**Protein distribution across cytosolic, membrane and nuclear fractions of human MDA-MB-231 breast cancer cells (rows 1–253 of 2028)**

MDA-MB-231 cells, a highly invasive human breast cancer line, were grown on collagen-coated transwell filters with 3 µm pores. Cells either had medium below the filter (open pores), which lets them extend protrusions through it, or did not (closed pores). Cells were pulse-labelled with heavy or medium SILAC amino acids to mark newly made proteins. Lysates from both conditions were then mixed and split by sequential detergent extraction into cytosolic, membrane and nuclear fractions, so each profile combines old and new protein from both conditions.

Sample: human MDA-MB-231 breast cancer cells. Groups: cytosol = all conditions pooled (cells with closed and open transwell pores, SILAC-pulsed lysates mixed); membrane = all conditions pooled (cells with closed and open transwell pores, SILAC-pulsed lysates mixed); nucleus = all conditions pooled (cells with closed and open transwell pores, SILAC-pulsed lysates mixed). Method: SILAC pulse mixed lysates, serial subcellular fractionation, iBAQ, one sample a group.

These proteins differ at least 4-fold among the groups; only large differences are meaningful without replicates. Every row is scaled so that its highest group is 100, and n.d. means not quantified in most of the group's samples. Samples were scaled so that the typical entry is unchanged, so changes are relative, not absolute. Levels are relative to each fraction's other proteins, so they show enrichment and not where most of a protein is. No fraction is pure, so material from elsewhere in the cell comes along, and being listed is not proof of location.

| Gene name | Protein id | Name | cytosol | membrane | nucleus |
| --- | --- | --- | --- | --- | --- |
| H4C1 | P62805 | Histone H4 | 12 | <1 | 100 |
| H3C15 | Q71DI3 | Histone H3.2 | 6 | 1 | 100 |
| H2BC9/H2BC18 | Q93079 | Histone H2B type 1-H | 9 | 3 | 100 |
| H2AC14/H2AC12/H2AJ/… | Q99878 | Histone H2A type 1-J | 6 | <1 | 100 |
| S100A6 | P06703 | Protein S100-A6 | 100 | 13 | 2 |
| VIM | P08670 | Vimentin | 14 | 10 | 100 |
| ENO1 | P06733 | Alpha-enolase | 100 | 14 | <1 |
| H1-4/H1-3 | P10412 | Histone H1.4 | 4 | 1 | 100 |
| TUBA1B | P68363 | Tubulin alpha-1B chain | 100 | 17 | 47 |
| EEF1A1/EEF1A1P5 | P68104 | Elongation factor 1-alpha 1 | 100 | 12 | 49 |
| HSPD1 | P10809 | 60 kDa heat shock protein, mitochondrial | 4 | 100 | 2 |
| HSPE1 | P61604 | 10 kDa heat shock protein, mitochondrial | 2 | 100 | <1 |
| PKM | P14618 | Pyruvate kinase PKM | 100 | 22 | 3 |
| LDHA | P00338 | L-lactate dehydrogenase A chain | 100 | 20 | 1 |
| PPIA | P62937 | Peptidyl-prolyl cis-trans isomerase A | 100 | 45 | 4 |
| GAPDH | P04406 | Glyceraldehyde-3-phosphate dehydrogenase | 100 | 2 | 7 |
| PTMA | P06454 | Prothymosin alpha | 100 | 52 | <1 |
| H2AC6 | Q93077 | Histone H2A type 1-C | n.d. | <1 | 100 |
| HSP90AB1 | P08238 | Heat shock protein HSP 90-beta | 100 | 21 | 43 |
| CFL1 | P23528 | Cofilin-1 | 100 | 32 | 10 |
| YWHAZ | P63104 | 14-3-3 protein zeta/delta | 100 | 31 | 15 |
| TPI1 | P60174 | Triosephosphate isomerase | 100 | 4 | <1 |
| CLIC1 | O00299 | Chloride intracellular channel protein 1 | 100 | 3 | 2 |
| CALM2 | E7EMB3 | Calmodulin | 100 | 7 | 10 |
| ALDOA | P04075 | Fructose-bisphosphate aldolase A | 100 | 5 | 3 |
| HSPA5 | P11021 | Endoplasmic reticulum chaperone BiP | 16 | 100 | 9 |
| YWHAE | P62258 | 14-3-3 protein epsilon | 100 | 17 | 14 |
| ANXA1 | P04083 | Annexin A1 | 100 | 15 | 2 |
| ANXA5 | P08758 | Annexin A5 | 100 | 13 | <1 |
| PFN1 | P07737 | Profilin-1 | 100 | 15 | <1 |
| S100A11 | P31949 | Protein S100-A11 | 100 | 3 | 3 |
| ARHGDIA | P52565 | Rho GDP-dissociation inhibitor 1 | 100 | 24 | <1 |
| PGK1 | P00558 | Phosphoglycerate kinase 1 | 100 | 9 | 2 |
| HMGA1 | P17096 | High mobility group protein HMG-I/HMG-Y | 10 | 10 | 100 |
| PRDX1 | Q06830 | Peroxiredoxin-1 | 100 | 13 | 8 |
| HNRNPA2B1 | P22626 | Heterogeneous nuclear ribonucleoproteins A2/B1 | 10 | 6 | 100 |
| HNRNPA1 | P09651 | Heterogeneous nuclear ribonucleoprotein A1 | 13 | 6 | 100 |
| LMNA | P02545 | Prelamin-A/C | 15 | 7 | 100 |
| ATP5F1B | P06576 | ATP synthase F(1) complex subunit beta, mitochondrial | 2 | 100 | 5 |
| MYDGF | Q969H8 | Myeloid-derived growth factor | 6 | 100 | <1 |
| EIF5A/EIF5AL1 | P63241 | Eukaryotic translation initiation factor 5A-1 | 100 | 12 | 8 |
| H1-2 | P16403 | Histone H1.2 | 9 | 4 | 100 |
| ATP5F1A | P25705 | ATP synthase F(1) complex subunit alpha, mitochondrial | 3 | 100 | 8 |
| FKBP1A | P62942 | Peptidyl-prolyl cis-trans isomerase FKBP1A | 100 | 54 | 1 |
| HMGN2 | P05204 | Non-histone chromosomal protein HMG-17 | n.d. | 1 | 100 |
| MIF | P14174 | Macrophage migration inhibitory factor | 100 | 2 | 1 |
| RPLP2 | P05387 | Large ribosomal subunit protein P2 | 100 | <1 | 35 |
| HNRNPC | P07910 | Heterogeneous nuclear ribonucleoproteins C1/C2 | 5 | 5 | 100 |
| MDH2 | P40926 | Malate dehydrogenase, mitochondrial | 8 | 100 | 19 |
| ATP5F1D | P30049 | ATP synthase F(1) complex subunit delta, mitochondrial | 1 | 100 | <1 |
| PDIA3 | P30101 | Protein disulfide-isomerase A3 | 12 | 100 | 4 |
| SRSF3 | P84103 | Serine/arginine-rich splicing factor 3 | 5 | 24 | 100 |
| H2BC17 | P23527 | Histone H2B type 1-O | 3 | n.d. | 100 |
| KRT8 | P05787 | Keratin, type II cytoskeletal 8 | 23 | 13 | 100 |
| S100A4 | P26447 | Protein S100-A4 | 100 | <1 | 2 |
| KRT18 | P05783 | Keratin, type I cytoskeletal 18 | 24 | 51 | 100 |
| TXN | P10599 | Thioredoxin | 100 | 17 | 2 |
| H2AZ2/H2AZ1 | Q71UI9 | Histone H2A.V | <1 | n.d. | 100 |
| ACTA1/ACTC1/ACTG2/… | P68133 | Actin, alpha skeletal muscle | 100 | n.d. | 11 |
| HNRNPD | Q14103 | Heterogeneous nuclear ribonucleoprotein D0 | 16 | 8 | 100 |
| PGAM1 | P18669 | Phosphoglycerate mutase 1 | 100 | 10 | 1 |
| ACTN4 | O43707 | Alpha-actinin-4 | 100 | 17 | 21 |
| HSP90AA1 | P07900 | Heat shock protein HSP 90-alpha | 100 | 7 | 33 |
| LDHB | P07195 | L-lactate dehydrogenase B chain | 100 | 20 | 1 |
| SH3BGRL3 | Q9H299 | SH3 domain-binding glutamic acid-rich-like protein 3 | 52 | 100 | 2 |
| TMSB4X | P62328 | Thymosin beta-4 | 74 | 100 | 1 |
| VAMP3 | Q15836 | Vesicle-associated membrane protein 3 | 5 | 100 | 3 |
| HSPA9 | P38646 | Stress-70 protein, mitochondrial | 8 | 100 | 10 |
| HNRNPK | P61978 | Heterogeneous nuclear ribonucleoprotein K | 25 | 18 | 100 |
| PEBP1 | P30086 | Phosphatidylethanolamine-binding protein 1 | 100 | 8 | <1 |
| TKT | P29401 | Transketolase | 100 | 23 | <1 |
| HSPB1 | P04792 | Heat shock protein beta-1 | 100 | 87 | 12 |
| P4HB | P07237 | Protein disulfide-isomerase | 19 | 100 | 2 |
| PRDX6 | P30041 | Peroxiredoxin-6 | 100 | 4 | 1 |
| MACROH2A1 | O75367 | Core histone macro-H2A.1 | 2 | <1 | 100 |
| HNRNPU | Q00839 | Heterogeneous nuclear ribonucleoprotein U | 13 | 14 | 100 |
| RPS25 | P62851 | Small ribosomal subunit protein eS25 | 100 | 5 | 35 |
| YWHAQ | P27348 | 14-3-3 protein theta | 100 | 43 | 17 |
| STMN1 | P16949 | Stathmin | 100 | 54 | <1 |
| MSN | P26038 | Moesin | 100 | 20 | 30 |
| GNG12 | Q9UBI6 | Guanine nucleotide-binding protein G(I)/G(S)/G(O) subunit gamma-12 | 5 | 100 | 8 |
| EEF2 | P13639 | Elongation factor 2 | 100 | 18 | 17 |
| SFN | P31947 | 14-3-3 protein sigma | 100 | 40 | 12 |
| TXNDC5 | Q8NBS9 | Thioredoxin domain-containing protein 5 | 10 | 100 | 1 |
| PHB1 | P35232 | Prohibitin 1 | 3 | 100 | 35 |
| HLA-A | P04439 | HLA class I histocompatibility antigen, A alpha chain | 15 | 100 | 34 |
| YWHAB | P31946 | 14-3-3 protein beta/alpha | 100 | 43 | 19 |
| MYL12A/MYL12B | P19105 | Myosin regulatory light chain 12A | 100 | 14 | 33 |
| ATP5ME | P56385 | ATP synthase F(0) complex subunit e, mitochondrial | 2 | 100 | 5 |
| HSP90B1 | P14625 | Endoplasmin | 20 | 100 | 7 |
| SRSF1 | Q07955 | Serine/arginine-rich splicing factor 1 | 12 | 24 | 100 |
| SSBP1 | Q04837 | Single-stranded DNA-binding protein, mitochondrial | 5 | 100 | 54 |
| ANXA3 | P12429 | Annexin A3 | 100 | 13 | <1 |
| RAB11B/RAB11A | Q15907 | Ras-related protein Rab-11B | 10 | 100 | 2 |
| ATP1A1 | P05023 | Sodium/potassium-transporting ATPase subunit alpha-1 | 7 | 100 | 15 |
| SLC2A1 | P11166 | Solute carrier family 2, facilitated glucose transporter member 1 | 7 | 100 | 19 |
| TPM4 | P67936 | Tropomyosin alpha-4 chain | 100 | 22 | 10 |
| VDAC1 | P21796 | Non-selective voltage-gated ion channel VDAC1 | 8 | 100 | 3 |
| NONO | Q15233 | Non-POU domain-containing octamer-binding protein | 3 | 2 | 100 |
| SET | Q01105 | Protein SET | 100 | 10 | 5 |
| CAV1 | Q03135 | Caveolin-1 | 14 | 100 | 33 |
| TGM2 | P21980 | Protein-glutamine gamma-glutamyltransferase 2 | 100 | 5 | 4 |
| PRKCSH | P14314 | Glucosidase 2 subunit beta | 14 | 100 | <1 |
| MYH9 | P35579 | Myosin-9 | 100 | 21 | 73 |
| TMED10 | P49755 | Transmembrane emp24 domain-containing protein 10 | 5 | 100 | 2 |
| H1-0 | P07305 | Histone H1.0 | 6 | 2 | 100 |
| HNRNPA3 | P51991 | Heterogeneous nuclear ribonucleoprotein A3 | 8 | 1 | 100 |
| GSTP1 | P09211 | Glutathione S-transferase P | 100 | 2 | <1 |
| TAGLN2 | P37802 | Transgelin-2 | 100 | 14 | 2 |
| CKAP4 | Q07065 | Cytoskeleton-associated protein 4 | 8 | 100 | 27 |
| ERH | P84090 | Enhancer of rudimentary homolog | 11 | 9 | 100 |
| VDAC2 | P45880 | Non-selective voltage-gated ion channel VDAC2 | 7 | 100 | 6 |
| CDC42 | P60953 | Cell division control protein 42 homolog | 61 | 100 | 21 |
| VAMP8 | Q9BV40 | Vesicle-associated membrane protein 8 | 10 | 100 | 6 |
| LASP1 | Q14847 | LIM and SH3 domain protein 1 | 100 | 25 | 1 |
| VCP | P55072 | Transitional endoplasmic reticulum ATPase | 69 | 100 | 16 |
| WDR1 | O75083 | WD repeat-containing protein 1 | 100 | 13 | 6 |
| SLC25A5 | P05141 | ADP/ATP translocase 2 | 23 | 71 | 100 |
| RPLP1 | P05386 | Large ribosomal subunit protein P1 | 100 | 4 | 90 |
| HNRNPH1 | P31943 | Heterogeneous nuclear ribonucleoprotein H | 17 | 13 | 100 |
| RPSA | P08865 | Small ribosomal subunit protein uS2 | 100 | 36 | 23 |
| MT-CO2 | P00403 | Cytochrome c oxidase subunit 2 | 2 | 100 | 7 |
| RPS3 | P23396 | Small ribosomal subunit protein uS3 | 100 | 15 | 12 |
| PRDX3 | P30048 | Thioredoxin-dependent peroxide reductase, mitochondrial | 18 | 100 | 2 |
| FLNA | P21333 | Filamin-A | 100 | 21 | 22 |
| RPS18 | P62269 | Small ribosomal subunit protein uS13 | 100 | <1 | 16 |
| ANXA6 | P08133 | Annexin A6 | 100 | 7 | <1 |
| RPS26/RPS26P11 | P62854 | Small ribosomal subunit protein eS26 | 100 | 1 | 34 |
| PLEC | Q15149 | Plectin | 20 | 11 | 100 |
| RPS9 | P46781 | Small ribosomal subunit protein uS4 | 100 | 9 | 18 |
| EEF1G | P26641 | Elongation factor 1-gamma | 100 | 21 | 38 |
| KRT7 | P08729 | Keratin, type II cytoskeletal 7 | 14 | 12 | 100 |
| RPL35 | P42766 | Large ribosomal subunit protein uL29 | 72 | <1 | 100 |
| NAP1L1 | P55209 | Nucleosome assembly protein 1-like 1 | 100 | 28 | 12 |
| TRA2B | P62995 | Transformer-2 protein homolog beta | 5 | 6 | 100 |
| SNRPF | P62306 | Small nuclear ribonucleoprotein F | 7 | 31 | 100 |
| HNRNPM | P52272 | Heterogeneous nuclear ribonucleoprotein M | 4 | 2 | 100 |
| PARK7 | Q99497 | Parkinson disease protein 7 | 100 | 13 | <1 |
| GSTO1 | P78417 | Glutathione S-transferase omega-1 | 100 | 3 | n.d. |
| SRSF7 | Q16629 | Serine/arginine-rich splicing factor 7 | 8 | 11 | 100 |
| SFPQ | P23246 | Splicing factor, proline- and glutamine-rich | 2 | 2 | 100 |
| COX4I1 | P13073 | Cytochrome c oxidase subunit 4 isoform 1, mitochondrial | <1 | 100 | 2 |
| RBMX | P38159 | RNA-binding motif protein, X chromosome | 6 | 3 | 100 |
| KHSRP | Q92945 | Far upstream element-binding protein 2 | 3 | 10 | 100 |
| NME2 | P22392 | Nucleoside diphosphate kinase B | 100 | 28 | <1 |
| SNRPD3 | P62318 | Small nuclear ribonucleoprotein Sm D3 | 5 | 11 | 100 |
| FLNB | O75369 | Filamin-B | 100 | 21 | 19 |
| PRDX2 | P32119 | Peroxiredoxin-2 | 100 | 7 | 6 |
| RPS3A | P61247 | Small ribosomal subunit protein eS1 | 100 | 21 | 41 |
| CALR | P27797 | Calreticulin | 60 | 100 | 5 |
| GLUD1/GLUD2 | P00367 | Glutamate dehydrogenase 1, mitochondrial | 4 | 100 | 49 |
| COTL1 | Q14019 | Coactosin-like protein | 100 | 3 | n.d. |
| GNB1 | P62873 | Guanine nucleotide-binding protein G(I)/G(S)/G(T) subunit beta-1 | 10 | 100 | 10 |
| KRT19 | P08727 | Keratin, type I cytoskeletal 19 | 17 | 32 | 100 |
| NACA | Q13765 | Nascent polypeptide-associated complex subunit alpha | 100 | 8 | 2 |
| PTBP1 | P26599 | Polypyrimidine tract-binding protein 1 | 11 | 9 | 100 |
| CAP1 | Q01518 | Adenylyl cyclase-associated protein 1 | 100 | 32 | 14 |
| S100A10 | P60903 | Protein S100-A10 | 100 | <1 | 40 |
| RANBP1 | P43487 | Ran-specific GTPase-activating protein | 100 | 4 | 2 |
| GDI2 | P50395 | Rab GDP dissociation inhibitor beta | 100 | 7 | <1 |
| MDH1 | P40925 | Malate dehydrogenase, cytoplasmic | 100 | 8 | <1 |
| RPS12 | P25398 | Small ribosomal subunit protein eS12 | 100 | 20 | 28 |
| RPL27 | P61353 | Large ribosomal subunit protein eL27 | 100 | 12 | 83 |
| SNRPG/SNRPGP15 | P62308 | Small nuclear ribonucleoprotein G | 10 | 21 | 100 |
| S100A2 | P29034 | Protein S100-A2 | 100 | n.d. | 1 |
| MARCKS | P29966 | Myristoylated alanine-rich C-kinase substrate | 100 | 2 | <1 |
| RPS5 | P46782 | Small ribosomal subunit protein uS7 | 100 | 17 | 44 |
| ANP32A | P39687 | Acidic leucine-rich nuclear phosphoprotein 32 family member A | 100 | 9 | 1 |
| STOML2 | Q9UJZ1 | Stomatin-like protein 2, mitochondrial | 2 | 100 | 8 |
| NAMPT | P43490 | Nicotinamide phosphoribosyltransferase | 100 | 7 | 3 |
| UQCRH | P07919 | Cytochrome b-c1 complex subunit 6, mitochondrial | 2 | 100 | 14 |
| DDX39B | Q13838 | Spliceosome RNA helicase DDX39B | 12 | 30 | 100 |
| EEF1B2 | P24534 | Elongation factor 1-beta | 100 | 26 | 14 |
| ILF2 | Q12905 | Interleukin enhancer-binding factor 2 | 15 | 10 | 100 |
| HNRNPL | P14866 | Heterogeneous nuclear ribonucleoprotein L | 2 | 1 | 100 |
| RPLP0/RPLP0P6 | P05388 | Large ribosomal subunit protein uL10 | 100 | 18 | 94 |
| ARF1/ARF3 | P84077 | ADP-ribosylation factor 1 | 100 | 2 | 18 |
| RPS19 | P39019 | Small ribosomal subunit protein eS19 | 100 | 2 | 35 |
| HMGN4 | O00479 | High mobility group nucleosome-binding domain-containing protein 4 | n.d. | 8 | 100 |
| PCNA | P12004 | Proliferating cell nuclear antigen | 100 | 67 | 8 |
| ALYREF | Q86V81 | THO complex subunit 4 | 7 | 18 | 100 |
| SSR3 | Q9UNL2 | Translocon-associated protein subunit gamma | 8 | 100 | 22 |
| DSTN | P60981 | Destrin | 100 | 44 | 7 |
| SSR4 | P51571 | Translocon-associated protein subunit delta | 4 | 100 | 23 |
| RACK1 | P63244 | Small ribosomal subunit protein RACK1 | 100 | 6 | 10 |
| ACTN1 | P12814 | Alpha-actinin-1 | 100 | 11 | 16 |
| GLO1 | Q04760 | Lactoylglutathione lyase | 100 | 5 | <1 |
| HMGB1/HMGB1P1 | P09429 | High mobility group protein B1 | 100 | 6 | 30 |
| DDX5 | P17844 | Probable ATP-dependent RNA helicase DDX5 | 10 | 4 | 100 |
| PHB2 | Q99623 | Prohibitin-2 | 8 | 100 | 66 |
| RPS13 | P62277 | Small ribosomal subunit protein uS15 | 100 | 3 | 71 |
| ITGB1 | P05556 | Integrin beta-1 | 11 | 100 | 26 |
| RAB14 | P61106 | Ras-related protein Rab-14 | 10 | 100 | 4 |
| SCAMP3 | O14828 | Secretory carrier-associated membrane protein 3 | 4 | 100 | 2 |
| CD44 | P16070 | CD44 antigen | 9 | 100 | 39 |
| SARNP | P82979 | SAP domain-containing ribonucleoprotein | 8 | 6 | 100 |
| HNRNPAB | Q99729 | Heterogeneous nuclear ribonucleoprotein A/B | 11 | 7 | 100 |
| LMNB2 | Q03252 | Lamin-B2 | 5 | 3 | 100 |
| PDIA4 | P13667 | Protein disulfide-isomerase A4 | 16 | 100 | <1 |
| GNAI2 | P04899 | Guanine nucleotide-binding protein G(i) subunit alpha-2 | 18 | 100 | 23 |
| DLD | P09622 | Dihydrolipoyl dehydrogenase, mitochondrial | 5 | 100 | 9 |
| NCEH1 | Q6PIU2 | Neutral cholesterol ester hydrolase 1 | 2 | 100 | 1 |
| GPI | P06744 | Glucose-6-phosphate isomerase | 100 | 1 | <1 |
| OAT | P04181 | Ornithine aminotransferase, mitochondrial | 4 | 100 | 3 |
| DIABLO | Q9NR28 | Diablo IAP-binding mitochondrial protein | 3 | 100 | <1 |
| PPIB | P23284 | Peptidyl-prolyl cis-trans isomerase B | 29 | 8 | 100 |
| LMNB1 | P20700 | Lamin-B1 | 5 | 3 | 100 |
| PRPF19 | Q9UMS4 | Pre-mRNA-processing factor 19 | 6 | 3 | 100 |
| RALY | Q9UKM9 | RNA-binding protein Raly | 2 | <1 | 100 |
| TPT1 | P13693 | Translationally-controlled tumor protein | 100 | 43 | 2 |
| APMAP | Q9HDC9 | Adipocyte plasma membrane-associated protein | 7 | 100 | 2 |
| AHCY | P23526 | Adenosylhomocysteinase | 100 | 2 | 2 |
| PUM1 | Q14671 | Pumilio homolog 1 | <1 | 1 | 100 |
| HNRNPR | O43390 | Heterogeneous nuclear ribonucleoprotein R | 10 | 7 | 100 |
| SNRPD1 | P62314 | Small nuclear ribonucleoprotein Sm D1 | 36 | 13 | 100 |
| RPL4 | P36578 | Large ribosomal subunit protein uL4 | 63 | 12 | 100 |
| HINT1 | P49773 | Adenosine 5'-monophosphoramidase HINT1 | 100 | 15 | 2 |
| TUFM | P49411 | Elongation factor Tu, mitochondrial | 7 | 100 | 19 |
| GNB2 | P62879 | Guanine nucleotide-binding protein G(I)/G(S)/G(T) subunit beta-2 | 11 | 100 | 21 |
| GANAB | Q14697 | Neutral alpha-glucosidase AB | 21 | 100 | 3 |
| UBA1 | P22314 | Ubiquitin-like modifier-activating enzyme 1 | 100 | 27 | 17 |
| RPS2 | P15880 | Small ribosomal subunit protein uS5 | 100 | 19 | 30 |
| CALU | O43852 | Calumenin | 37 | 100 | 2 |
| PDIA6 | Q15084 | Protein disulfide-isomerase A6 | 26 | 100 | 19 |
| FUS | P35637 | RNA-binding protein FUS | 13 | 4 | 100 |
| KHDRBS1 | Q07666 | KH domain-containing, RNA-binding, signal transduction-associated protein 1 | 5 | 4 | 100 |
| RPS4X | P62701 | Small ribosomal subunit protein eS4, X isoform | 100 | 19 | 40 |
| SLC25A3 | Q00325 | Solute carrier family 25 member 3 | 7 | 100 | 46 |
| RPN1 | P04843 | Dolichyl-diphosphooligosaccharide--protein glycosyltransferase subunit 1 | 8 | 100 | 31 |
| YWHAG | P61981 | 14-3-3 protein gamma | 100 | 75 | 20 |
| ATP2A2 | P16615 | Sarcoplasmic/endoplasmic reticulum calcium ATPase 2 | 5 | 100 | 3 |
| FKBP2 | P26885 | Peptidyl-prolyl cis-trans isomerase FKBP2 | 7 | 100 | n.d. |
| SLIRP | Q9GZT3 | SRA stem-loop-interacting RNA-binding protein, mitochondrial | 2 | 100 | 19 |
| PSMA6 | P60900 | Proteasome subunit alpha type-6 | 100 | 60 | 18 |
| CLTC | Q00610 | Clathrin heavy chain 1 | 100 | 24 | 46 |
| BANF1 | O75531 | Barrier-to-autointegration factor | 16 | 18 | 100 |
| ITGA3 | P26006 | Integrin alpha-3 | 12 | 100 | 16 |
| HMGN1 | P05114 | Non-histone chromosomal protein HMG-14 | 8 | n.d. | 100 |
| ARF4 | P18085 | ADP-ribosylation factor 4 | 100 | <1 | 24 |
| MATR3 | P43243 | Matrin-3 | 3 | 2 | 100 |
| RPL5 | P46777 | Large ribosomal subunit protein uL18 | 100 | 12 | 93 |
| SNRPD2 | P62316 | Small nuclear ribonucleoprotein Sm D2 | 31 | 13 | 100 |
| SNRNP70 | P08621 | U1 small nuclear ribonucleoprotein 70 kDa | 8 | 13 | 100 |
| RPL13A | P40429 | Large ribosomal subunit protein uL13 | 96 | 17 | 100 |
| CPOX | P36551 | Oxygen-dependent coproporphyrinogen-III oxidase, mitochondrial | 7 | 100 | 2 |
| PTGES3 | Q15185 | Prostaglandin E synthase 3 | 100 | 16 | 9 |
| RBM3 | P98179 | RNA-binding protein 3 | 4 | 16 | 100 |
| PEA15 | Q15121 | Astrocytic phosphoprotein PEA-15 | 100 | 7 | <1 |
| ARPC4 | P59998 | Actin-related protein 2/3 complex subunit 4 | 100 | 17 | 13 |
| HNRNPDL | O14979 | Heterogeneous nuclear ribonucleoprotein D-like | 6 | 6 | 100 |
| KPNB1 | Q14974 | Importin subunit beta-1 | 100 | 20 | 92 |
| DPYSL2 | Q16555 | Dihydropyrimidinase-related protein 2 | 100 | 48 | 4 |
| PSMA7 | O14818 | Proteasome subunit alpha type-7 | 100 | 17 | 16 |

Core histones and H1 peak in the nuclear fraction, and glycolytic enzymes such as enolase, pyruvate kinase, lactate dehydrogenase, GAPDH and aldolase peak in the cytosol. The mitochondrial chaperones HSP60 and HSP10 and the ER chaperone BiP peak in the membrane fraction, because this extraction step releases organelle membranes as well as the plasma membrane. Vimentin peaks in the nuclear fraction, which likely reflects insoluble intermediate filaments carried into the last extraction step rather than true nuclear localisation.